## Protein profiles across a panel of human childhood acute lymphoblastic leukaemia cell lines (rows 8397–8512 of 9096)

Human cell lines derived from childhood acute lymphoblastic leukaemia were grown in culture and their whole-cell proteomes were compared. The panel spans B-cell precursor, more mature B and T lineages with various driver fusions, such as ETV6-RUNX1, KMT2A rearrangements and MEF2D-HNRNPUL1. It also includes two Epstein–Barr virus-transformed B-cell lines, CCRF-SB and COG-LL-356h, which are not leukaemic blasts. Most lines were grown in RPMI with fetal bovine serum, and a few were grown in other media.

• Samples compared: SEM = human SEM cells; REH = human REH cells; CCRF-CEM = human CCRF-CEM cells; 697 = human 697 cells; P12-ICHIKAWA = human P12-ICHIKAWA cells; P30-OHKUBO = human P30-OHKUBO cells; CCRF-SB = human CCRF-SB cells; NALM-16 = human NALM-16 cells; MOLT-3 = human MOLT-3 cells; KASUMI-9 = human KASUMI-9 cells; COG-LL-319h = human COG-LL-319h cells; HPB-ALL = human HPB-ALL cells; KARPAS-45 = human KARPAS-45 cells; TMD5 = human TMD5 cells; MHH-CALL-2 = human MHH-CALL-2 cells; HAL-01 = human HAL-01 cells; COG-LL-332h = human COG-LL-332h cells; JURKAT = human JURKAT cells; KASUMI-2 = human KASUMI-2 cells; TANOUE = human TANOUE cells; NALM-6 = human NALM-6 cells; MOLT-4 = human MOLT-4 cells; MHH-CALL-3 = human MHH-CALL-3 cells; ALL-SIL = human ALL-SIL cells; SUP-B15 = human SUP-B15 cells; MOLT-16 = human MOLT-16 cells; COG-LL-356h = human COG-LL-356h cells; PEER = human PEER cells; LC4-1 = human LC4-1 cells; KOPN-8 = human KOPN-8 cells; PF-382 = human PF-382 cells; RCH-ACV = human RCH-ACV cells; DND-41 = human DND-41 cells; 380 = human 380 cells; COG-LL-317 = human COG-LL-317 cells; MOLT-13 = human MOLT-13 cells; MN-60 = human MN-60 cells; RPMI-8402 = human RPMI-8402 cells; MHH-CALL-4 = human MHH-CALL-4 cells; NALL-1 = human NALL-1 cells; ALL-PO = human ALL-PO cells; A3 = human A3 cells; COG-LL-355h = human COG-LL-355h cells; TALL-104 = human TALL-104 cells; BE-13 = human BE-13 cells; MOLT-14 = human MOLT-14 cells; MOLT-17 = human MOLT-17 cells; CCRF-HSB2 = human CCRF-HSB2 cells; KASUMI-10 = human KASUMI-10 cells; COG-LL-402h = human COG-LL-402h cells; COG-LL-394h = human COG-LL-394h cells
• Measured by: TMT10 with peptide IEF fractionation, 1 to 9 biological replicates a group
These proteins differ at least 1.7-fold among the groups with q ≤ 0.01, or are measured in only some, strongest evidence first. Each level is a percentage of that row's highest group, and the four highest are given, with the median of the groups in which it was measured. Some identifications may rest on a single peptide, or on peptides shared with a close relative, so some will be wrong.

• DNAJC25 DnaJ homolog subfamily C member 25 [Q9H1X3] [KASUMI-10 (100), REH (97), COG-LL-356h (88), MN-60 (87), median of 51 (62)]
• STEEP1 STING ER exit protein [Q9H5V9] [MOLT-4 (100), HPB-ALL (93), NALL-1 (89), KARPAS-45 (88), median of 51 (72)]
• AP4S1 AP-4 complex subunit sigma-1 [Q9Y587] [NALM-16 (100), TALL-104 (90), MOLT-13 (88), MN-60 (85), median of 51 (69)]
• PHC3 Polyhomeotic-like protein 3 [Q8NDX5] [KASUMI-10 (100), CCRF-CEM (99), MHH-CALL-4 (97), NALL-1 (93), median of 51 (74)]
• SMURF1 E3 ubiquitin-protein ligase SMURF1 [Q9HCE7] [697 (100), JURKAT (83), TANOUE (76), KASUMI-2 (61), median of 33 (42)]
• PDCL Phosducin-like protein [Q13371] [MHH-CALL-3 (100), P30-OHKUBO (97), COG-LL-317 (96), COG-LL-402h (96), median of 51 (74)]
• SUMO2 Small ubiquitin-related modifier 2 [P61956] [ALL-SIL (100), MOLT-3 (85), MOLT-14 (85), MOLT-13 (82), median of 51 (68)]
• UBAP1 Ubiquitin-associated protein 1 [Q9NZ09] [KOPN-8 (100), KASUMI-10 (94), COG-LL-356h (90), CCRF-HSB2 (90), median of 51 (74)]
• ETFBKMT Electron transfer flavoprotein beta subunit lysine methyltransferase [Q8IXQ9] [MN-60 (100), MHH-CALL-4 (65), TMD5 (53), COG-LL-394h (51), median of 29 (39)]
• CLCN7 H(+)/Cl(-) exchange transporter 7 [P51798] [NALM-16 (100), TALL-104 (88), COG-LL-355h (86), NALM-6 (83), median of 51 (67)]
• ANP32E acidic nuclear phosphoprotein 32 family member E [ENSP00000431434.1] [P12-ICHIKAWA (100), RCH-ACV (99), MN-60 (98), HPB-ALL (77), median of 49 (50)]
• REXO1 RNA exonuclease 1 homolog [Q8N1G1] [ALL-PO (100), RPMI-8402 (88), KARPAS-45 (85), CCRF-SB (84), median of 51 (71)]
• POLK DNA polymerase kappa [Q9UBT6] [NALL-1 (100), COG-LL-394h (98), SUP-B15 (97), MOLT-16 (95), median of 51 (74)]
• EIF4B eukaryotic translation initiation factor 4B [ENSP00000450324.1] [RPMI-8402 (100), KASUMI-9 (89), MOLT-4 (86), MN-60 (83), median of 51 (49)]
• HAT1 Histone acetyltransferase type B catalytic subunit [O14929] [BE-13 (100), PEER (92), HPB-ALL (91), MOLT-13 (90), median of 51 (74)]
• CLCN3 H(+)/Cl(-) exchange transporter 3 [P51790] [MOLT-13 (100), COG-LL-317 (86), 380 (67), COG-LL-402h (64), median of 46 (43)]
• FBXL6 F-box/LRR-repeat protein 6 [Q8N531] [MHH-CALL-2 (100), KOPN-8 (100), TALL-104 (99), TANOUE (98), median of 51 (71)]
• PKM Pyruvate kinase PKM [P14618] [MHH-CALL-2 (100), COG-LL-319h (95), SEM (93), MN-60 (91), median of 51 (69)]
• C16orf74 Uncharacterized protein C16orf74 [Q96GX8] [COG-LL-402h (100), MN-60 (89), KASUMI-10 (80), TANOUE (78), median of 51 (53)]
• PLPP6 Polyisoprenoid diphosphate/phosphate phosphohydrolase PLPP6 [Q8IY26] [380 (100), TALL-104 (95), COG-LL-317 (94), MHH-CALL-4 (94), median of 51 (65)]
• NR2C2AP Nuclear receptor 2C2-associated protein [Q86WQ0] [ALL-PO (100), TALL-104 (95), A3 (93), ALL-SIL (92), median of 51 (71)]
• M6PR Cation-dependent mannose-6-phosphate receptor [P20645] [COG-LL-394h (100), COG-LL-355h (94), KASUMI-10 (89), MOLT-16 (87), median of 51 (65)]
• EAF1 ELL-associated factor 1 [Q96JC9] [DND-41 (100), ALL-PO (81), KASUMI-10 (74), SUP-B15 (72), median of 51 (63)]
• SCAMP3 Secretory carrier-associated membrane protein 3 [O14828] [MN-60 (100), COG-LL-356h (94), TANOUE (92), CCRF-SB (86), median of 51 (65)]
• GTPBP1 GTP-binding protein 1 [O00178] [KARPAS-45 (100), 380 (96), NALL-1 (91), HAL-01 (86), median of 51 (75)]
• G2E3 G2/M-phase specific E3 ubiquitin protein ligase [ENSP00000391068.2] [MOLT-16 (100), 697 (90), MOLT-3 (88), RPMI-8402 (83), median of 51 (63)]
• MRPL11 Large ribosomal subunit protein uL11m [Q9Y3B7] [MN-60 (100), MOLT-14 (95), 697 (94), MOLT-13 (93), median of 51 (80)]
• HHAT Protein-cysteine N-palmitoyltransferase HHAT [Q5VTY9] [COG-LL-402h (100), COG-LL-355h (98), CCRF-SB (74), KASUMI-10 (62), median of 36 (41)]
• TCF3 Transcription factor E2-alpha [P15923] [KOPN-8 (100), TANOUE (100), NALL-1 (82), REH (81), median of 47 (58)]
• TAB3 TGF-beta-activated kinase 1 and MAP3K7-binding protein 3 [Q8N5C8] [CCRF-HSB2 (100), KASUMI-10 (98), NALM-16 (93), MOLT-16 (91), median of 51 (71)]
• CCDC85B Coiled-coil domain-containing protein 85B [Q15834] [REH (100), MOLT-17 (98), NALM-6 (97), TALL-104 (96), median of 51 (65)]
• PLSCR4 Phospholipid scramblase 4 [Q9NRQ2] [MN-60 (100), LC4-1 (76), COG-LL-355h (76), ALL-PO (72), median of 36 (54)]
• COX20 Cytochrome c oxidase assembly protein COX20, mitochondrial [Q5RI15] [KASUMI-2 (100), LC4-1 (95), MHH-CALL-3 (95), 697 (87), median of 51 (69)]
• MXD3 Max dimerization protein 3 [Q9BW11] [MOLT-3 (100), MHH-CALL-3 (99), NALM-6 (90), REH (86), median of 42 (57)]
• PDCD10 programmed cell death 10 [ENSP00000417876.1] [TALL-104 (100), RPMI-8402 (79), MOLT-13 (75), LC4-1 (74), median of 51 (60)]
• ZNF484 Zinc finger protein 484 [Q5JVG2] [MOLT-17 (100), MHH-CALL-3 (92), REH (87), KASUMI-10 (86), median of 50 (59)]
• ZBTB37 Zinc finger and BTB domain-containing protein 37 [Q5TC79] [COG-LL-317 (100), MOLT-13 (94), MN-60 (71), COG-LL-402h (68), median of 37 (43)]
• MRPL55 Large ribosomal subunit protein mL55 [Q7Z7F7] [MN-60 (100), MOLT-4 (96), TANOUE (96), MOLT-14 (90), median of 51 (71)]
• SPCS1 signal peptidase complex subunit 1 [ENSP00000478310.2] [KASUMI-10 (100), TALL-104 (91), COG-LL-356h (81), CCRF-SB (77), median of 51 (58)]
• ZNF654 Zinc finger protein 654 [Q8IZM8] [NALL-1 (100), RPMI-8402 (84), SUP-B15 (83), RCH-ACV (80), median of 51 (63)]
• TOMM40L Mitochondrial import receptor subunit TOM40B [Q969M1] [TALL-104 (100), MN-60 (89), COG-LL-355h (85), ALL-PO (83), median of 51 (64)]
• IGFBP4 Insulin-like growth factor-binding protein 4 [P22692] [PEER (100), SUP-B15 (94), RCH-ACV (92), COG-LL-319h (87), median of 51 (53)]
• CAPRIN1 Caprin-1 [Q14444] [MOLT-16 (100), JURKAT (99), MOLT-4 (97), KARPAS-45 (96), median of 51 (75)]
• CLPX ATP-dependent clpX-like chaperone, mitochondrial [O76031] [697 (100), MN-60 (89), TANOUE (87), ALL-PO (86), median of 51 (73)]
• WDR53 WD repeat-containing protein 53 [Q7Z5U6] [RPMI-8402 (100), HPB-ALL (90), A3 (80), MOLT-16 (77), median of 51 (67)]
• EIF4B Eukaryotic translation initiation factor 4B [P23588] [HPB-ALL (100), TANOUE (97), A3 (92), P12-ICHIKAWA (91), median of 51 (76)]
• ELP6 Elongator complex protein 6 [Q0PNE2] [RPMI-8402 (100), 697 (94), KARPAS-45 (92), MN-60 (89), median of 51 (77)]
• PCLAF PCNA clamp associated factor [ENSP00000452975.1] [HPB-ALL (100), MOLT-17 (99), CCRF-CEM (97), COG-LL-319h (91), median of 51 (65)]
• THAP4 Peroxynitrite isomerase THAP4 [Q8WY91] [MHH-CALL-4 (100), MOLT-13 (98), KARPAS-45 (94), TMD5 (94), median of 51 (71)]
• MTCH2 mitochondrial carrier 2 [ENSP00000432043.1] [RPMI-8402 (100), KARPAS-45 (98), COG-LL-355h (95), MOLT-4 (93), median of 51 (71)]
• PCIF1 mRNA (2'-O-methyladenosine-N(6)-)-methyltransferase [Q9H4Z3] [TMD5 (100), CCRF-CEM (94), BE-13 (92), NALL-1 (92), median of 51 (78)]
• CLTA Clathrin light chain A [P09496] [BE-13 (100), 697 (94), CCRF-SB (93), NALM-16 (88), median of 51 (70)]
• SLC30A5 Proton-coupled zinc antiporter SLC30A5 [Q8TAD4] [KASUMI-10 (100), MOLT-13 (98), TALL-104 (96), MOLT-14 (90), median of 51 (72)]
• WDR6 tRNA (34-2'-O)-methyltransferase regulator WDR6 [Q9NNW5] [PEER (100), BE-13 (89), MOLT-17 (84), CCRF-SB (81), median of 51 (67)]
• UBE2O (E3-independent) E2 ubiquitin-conjugating enzyme [Q9C0C9] [MN-60 (100), MOLT-14 (98), ALL-SIL (91), MOLT-13 (87), median of 51 (63)]
• PURA Transcriptional activator protein Pur-alpha [Q00577] [TALL-104 (100), COG-LL-394h (84), KASUMI-2 (73), MOLT-16 (69), median of 51 (55)]
• ZNF227 Zinc finger protein 227 [Q86WZ6] [MHH-CALL-4 (100), HPB-ALL (97), PF-382 (93), SUP-B15 (90), median of 51 (78)]
• RBL1 Retinoblastoma-like protein 1 [P28749] [MOLT-4 (100), MOLT-16 (95), COG-LL-394h (93), MOLT-3 (91), median of 51 (67)]
• TMEM123 transmembrane protein 123 [ENSP00000434976.1] [TALL-104 (100), COG-LL-317 (98), BE-13 (97), MN-60 (86), median of 51 (60)]
• TBL3 transducin beta like 3 [ENSP00000481995.1] [NALM-6 (100), ALL-PO (96), TANOUE (90), MHH-CALL-3 (85), median of 49 (68)]
• ASNSD1 Asparagine synthetase domain-containing protein 1 [Q9NWL6] [MOLT-14 (100), A3 (97), MOLT-13 (95), SEM (90), median of 51 (71)]
• SEC24B Protein transport protein Sec24B [O95487] [RPMI-8402 (100), HPB-ALL (91), PEER (83), KARPAS-45 (82), median of 51 (70)]
• CDIPT CDP-diacylglycerol--inositol 3-phosphatidyltransferase [O14735] [TALL-104 (100), COG-LL-394h (97), LC4-1 (70), MHH-CALL-4 (70), median of 51 (58)]
• PHF19 PHD finger protein 19 [Q5T6S3] [NALM-16 (100), MOLT-16 (95), MHH-CALL-2 (90), 380 (89), median of 51 (66)]
• KATNBL1 KATNB1-like protein 1 [Q9H079] [A3 (100), HPB-ALL (98), MOLT-17 (95), JURKAT (89), median of 51 (68)]
• NOP56 Nucleolar protein 56 [O00567] [MN-60 (100), KARPAS-45 (78), TANOUE (75), ALL-SIL (74), median of 51 (63)]
• ZNF765 Zinc finger protein 765 [Q7L2R6] [RCH-ACV (100), 697 (92), MOLT-4 (90), SEM (90), median of 48 (67)]
• CHD8 chromodomain helicase DNA binding protein 8 [ENSP00000382863.2] [NALM-16 (100), PF-382 (93), MOLT-16 (92), MOLT-13 (90), median of 51 (74)]
• RPLP0 Large ribosomal subunit protein uL10 [P05388] [MN-60 (100), COG-LL-356h (80), CCRF-SB (77), 697 (76), median of 51 (63)]
• ZNF730 Putative zinc finger protein 730 [Q6ZMV8] [697 (100), PF-382 (85), RPMI-8402 (84), COG-LL-332h (82), median of 39 (56)]
• PPP6R3 protein phosphatase 6 regulatory subunit 3 [ENSP00000265637.4] [MOLT-13 (100), RPMI-8402 (85), MOLT-14 (77), NALM-16 (64), median of 51 (47)]
• SLBP Histone RNA hairpin-binding protein [Q14493] [NALL-1 (100), 380 (83), HAL-01 (77), COG-LL-319h (75), median of 51 (57)]
• CRTC2 CREB-regulated transcription coactivator 2 [Q53ET0] [COG-LL-356h (100), MN-60 (96), CCRF-SB (94), COG-LL-394h (94), median of 51 (72)]
• PIH1D1 PIH1 domain-containing protein 1 [Q9NWS0] [P12-ICHIKAWA (100), ALL-PO (97), HPB-ALL (95), MN-60 (94), median of 51 (79)]
• EIF4A1 Eukaryotic initiation factor 4A-I [P60842] [TANOUE (100), JURKAT (97), MOLT-16 (97), MOLT-17 (95), median of 51 (75)]
• AC207582.2 [ENSP00000500138.1] [TALL-104 (100), COG-LL-394h (98), COG-LL-402h (94), COG-LL-355h (93), median of 51 (77)]
• TRIP12 E3 ubiquitin-protein ligase TRIP12 [Q14669] [PEER (100), TALL-104 (98), P12-ICHIKAWA (97), KARPAS-45 (97), median of 51 (77)]
• GMFG glia maturation factor gamma [ENSP00000471786.1] [COG-LL-355h (100), MOLT-13 (75), MHH-CALL-4 (68), P12-ICHIKAWA (61), median of 38 (47)]
• COX19 Cytochrome c oxidase assembly protein COX19 [Q49B96] [TALL-104 (100), A3 (100), MN-60 (100), 697 (99), median of 51 (77)]
• DNLZ DNL-type zinc finger protein [Q5SXM8] [MHH-CALL-3 (100), TALL-104 (96), 697 (94), 380 (92), median of 51 (68)]
• ZNF354A Zinc finger protein 354A [O60765] [DND-41 (100), 697 (99), SEM (94), COG-LL-317 (93), median of 51 (65)]
• EXOSC1 Exosome complex component CSL4 [Q9Y3B2] [KARPAS-45 (100), MOLT-14 (96), KOPN-8 (87), 697 (86), median of 51 (70)]
• POT1 Protection of telomeres protein 1 [Q9NUX5] [KARPAS-45 (100), MOLT-3 (91), DND-41 (86), REH (84), median of 51 (67)]
• GTPBP8 GTP-binding protein 8 [Q8N3Z3] [TANOUE (100), MN-60 (91), CCRF-SB (81), NALM-6 (79), median of 51 (63)]
• NSA2 Ribosome biogenesis protein NSA2 homolog [O95478] [REH (100), JURKAT (91), A3 (87), MN-60 (82), median of 51 (62)]
• TENT4A terminal nucleotidyltransferase 4A [ENSP00000488642.1] [MOLT-17 (100), JURKAT (94), 697 (88), MOLT-14 (84), median of 51 (55)]
• TCOF1 treacle ribosome biogenesis factor 1 [ENSP00000427484.1] [COG-LL-319h (100), MOLT-14 (97), MN-60 (93), HAL-01 (91), median of 51 (60)]
• TRIM33 tripartite motif containing 33 [ENSP00000402333.1] [MOLT-13 (100), PF-382 (82), TANOUE (74), TMD5 (73), median of 45 (54)]
• TOR1AIP1 torsin 1A interacting protein 1 [ENSP00000434316.2] [BE-13 (100), TALL-104 (90), COG-LL-355h (85), CCRF-HSB2 (84), median of 51 (57)]
• PDZD11 PDZ domain-containing protein 11 [Q5EBL8] [PF-382 (100), PEER (92), COG-LL-317 (90), JURKAT (86), median of 51 (68)]
• CLPTM1L Lipid scramblase CLPTM1L [Q96KA5] [A3 (100), COG-LL-317 (83), MOLT-13 (75), JURKAT (75), median of 51 (52)]
• DPAGT1 UDP-N-acetylglucosamine--dolichyl-phosphate N-acetylglucosaminephosphotransferase [Q9H3H5] [TALL-104 (100), COG-LL-394h (93), PEER (90), BE-13 (87), median of 51 (60)]
• RAD51 DNA repair protein RAD51 homolog 1 [Q06609] [KOPN-8 (100), KARPAS-45 (91), TANOUE (87), ALL-SIL (87), median of 51 (76)]
• NOD1 nucleotide binding oligomerization domain containing 1 [ENSP00000416946.1] [ALL-SIL (100), COG-LL-356h (82), COG-LL-394h (74), PEER (71), median of 28 (54)]
• ZNF33A Zinc finger protein 33A [Q06730] [380 (100), TMD5 (92), MHH-CALL-3 (91), SEM (88), median of 51 (68)]
• MIIP Migration and invasion-inhibitory protein [Q5JXC2] [A3 (100), JURKAT (91), RCH-ACV (90), SEM (88), median of 51 (73)]
• ELP5 Elongator complex protein 5 [Q8TE02] [RPMI-8402 (100), MOLT-3 (87), 697 (84), KARPAS-45 (84), median of 51 (71)]
• NFIX nuclear factor I X [ENSP00000351354.4] [REH (100), P30-OHKUBO (99), 697 (93), P12-ICHIKAWA (40), median of 8 (30)]
• SZRD1 SUZ RNA-binding domain-containing [Q7Z422] [CCRF-SB (100), COG-LL-356h (95), RPMI-8402 (84), SUP-B15 (83), median of 51 (72)]
• PGK2 Phosphoglycerate kinase 2 [P07205] [P12-ICHIKAWA (100), TALL-104 (95), DND-41 (95), BE-13 (90), median of 51 (60)]
• ENTPD4 Ectonucleoside triphosphate diphosphohydrolase 4 [Q9Y227] [MOLT-13 (100), TALL-104 (83), KASUMI-10 (81), COG-LL-355h (80), median of 51 (59)]
• PIAS4 E3 SUMO-protein ligase PIAS4 [Q8N2W9] [KARPAS-45 (100), A3 (96), JURKAT (93), ALL-PO (93), median of 51 (75)]
• ETNK2 ethanolamine kinase 2 [ENSP00000406241.1] [CCRF-HSB2 (100), MOLT-17 (74), MHH-CALL-2 (62), MOLT-14 (55), median of 16 (44)]
• COA5 cytochrome c oxidase assembly factor 5 [ENSP00000386934.1] [KARPAS-45 (100), MOLT-17 (98), A3 (93), TALL-104 (90), median of 51 (50)]
• PXK PX domain containing serine/threonine kinase like [ENSP00000305045.6] [COG-LL-394h (100), 380 (88), KOPN-8 (87), 697 (85), median of 51 (59)]
• TMEM9B Transmembrane protein 9B [Q9NQ34] [COG-LL-317 (100), KASUMI-10 (93), MOLT-17 (88), COG-LL-356h (87), median of 51 (66)]
• TWNK Twinkle mtDNA helicase [Q96RR1] [MN-60 (100), MHH-CALL-4 (78), 697 (75), KASUMI-10 (74), median of 51 (62)]
• ITFG1 T-cell immunomodulatory protein [Q8TB96] [KARPAS-45 (100), COG-LL-317 (97), NALM-16 (94), MHH-CALL-2 (81), median of 51 (68)]
• VMA12 Vacuolar ATPase assembly protein VMA12 [Q8N511] [NALM-16 (100), A3 (91), JURKAT (90), COG-LL-355h (88), median of 51 (58)]
• C2CD3 C2 domain-containing protein 3 [Q4AC94] [NALM-16 (100), COG-LL-319h (96), 380 (95), MOLT-13 (91), median of 51 (80)]
• KDM8 Bifunctional peptidase and arginyl-hydroxylase JMJD5 [Q8N371] [SUP-B15 (100), BE-13 (100), HPB-ALL (100), ALL-SIL (96), median of 51 (74)]
• CLDN12 Claudin-12 [P56749] [RPMI-8402 (100), CCRF-SB (83), MHH-CALL-2 (83), TANOUE (77), median of 39 (47)]
• EXOSC5 Exosome complex component RRP46 [Q9NQT4] [KARPAS-45 (100), MOLT-14 (98), MOLT-4 (91), A3 (91), median of 51 (74)]
• CPEB3 Cytoplasmic polyadenylation element-binding protein 3 [Q8NE35] [TANOUE (100), COG-LL-394h (99), HPB-ALL (94), MHH-CALL-4 (92), median of 50 (71)]
• CEP95 Centrosomal protein of 95 kDa [Q96GE4] [JURKAT (100), MOLT-4 (88), TANOUE (81), MHH-CALL-3 (74), median of 51 (56)]
• ALKBH7 Alpha-ketoglutarate-dependent dioxygenase alkB homolog 7, mitochondrial [Q9BT30] [KARPAS-45 (100), RPMI-8402 (92), MOLT-16 (90), PEER (84), median of 51 (62)]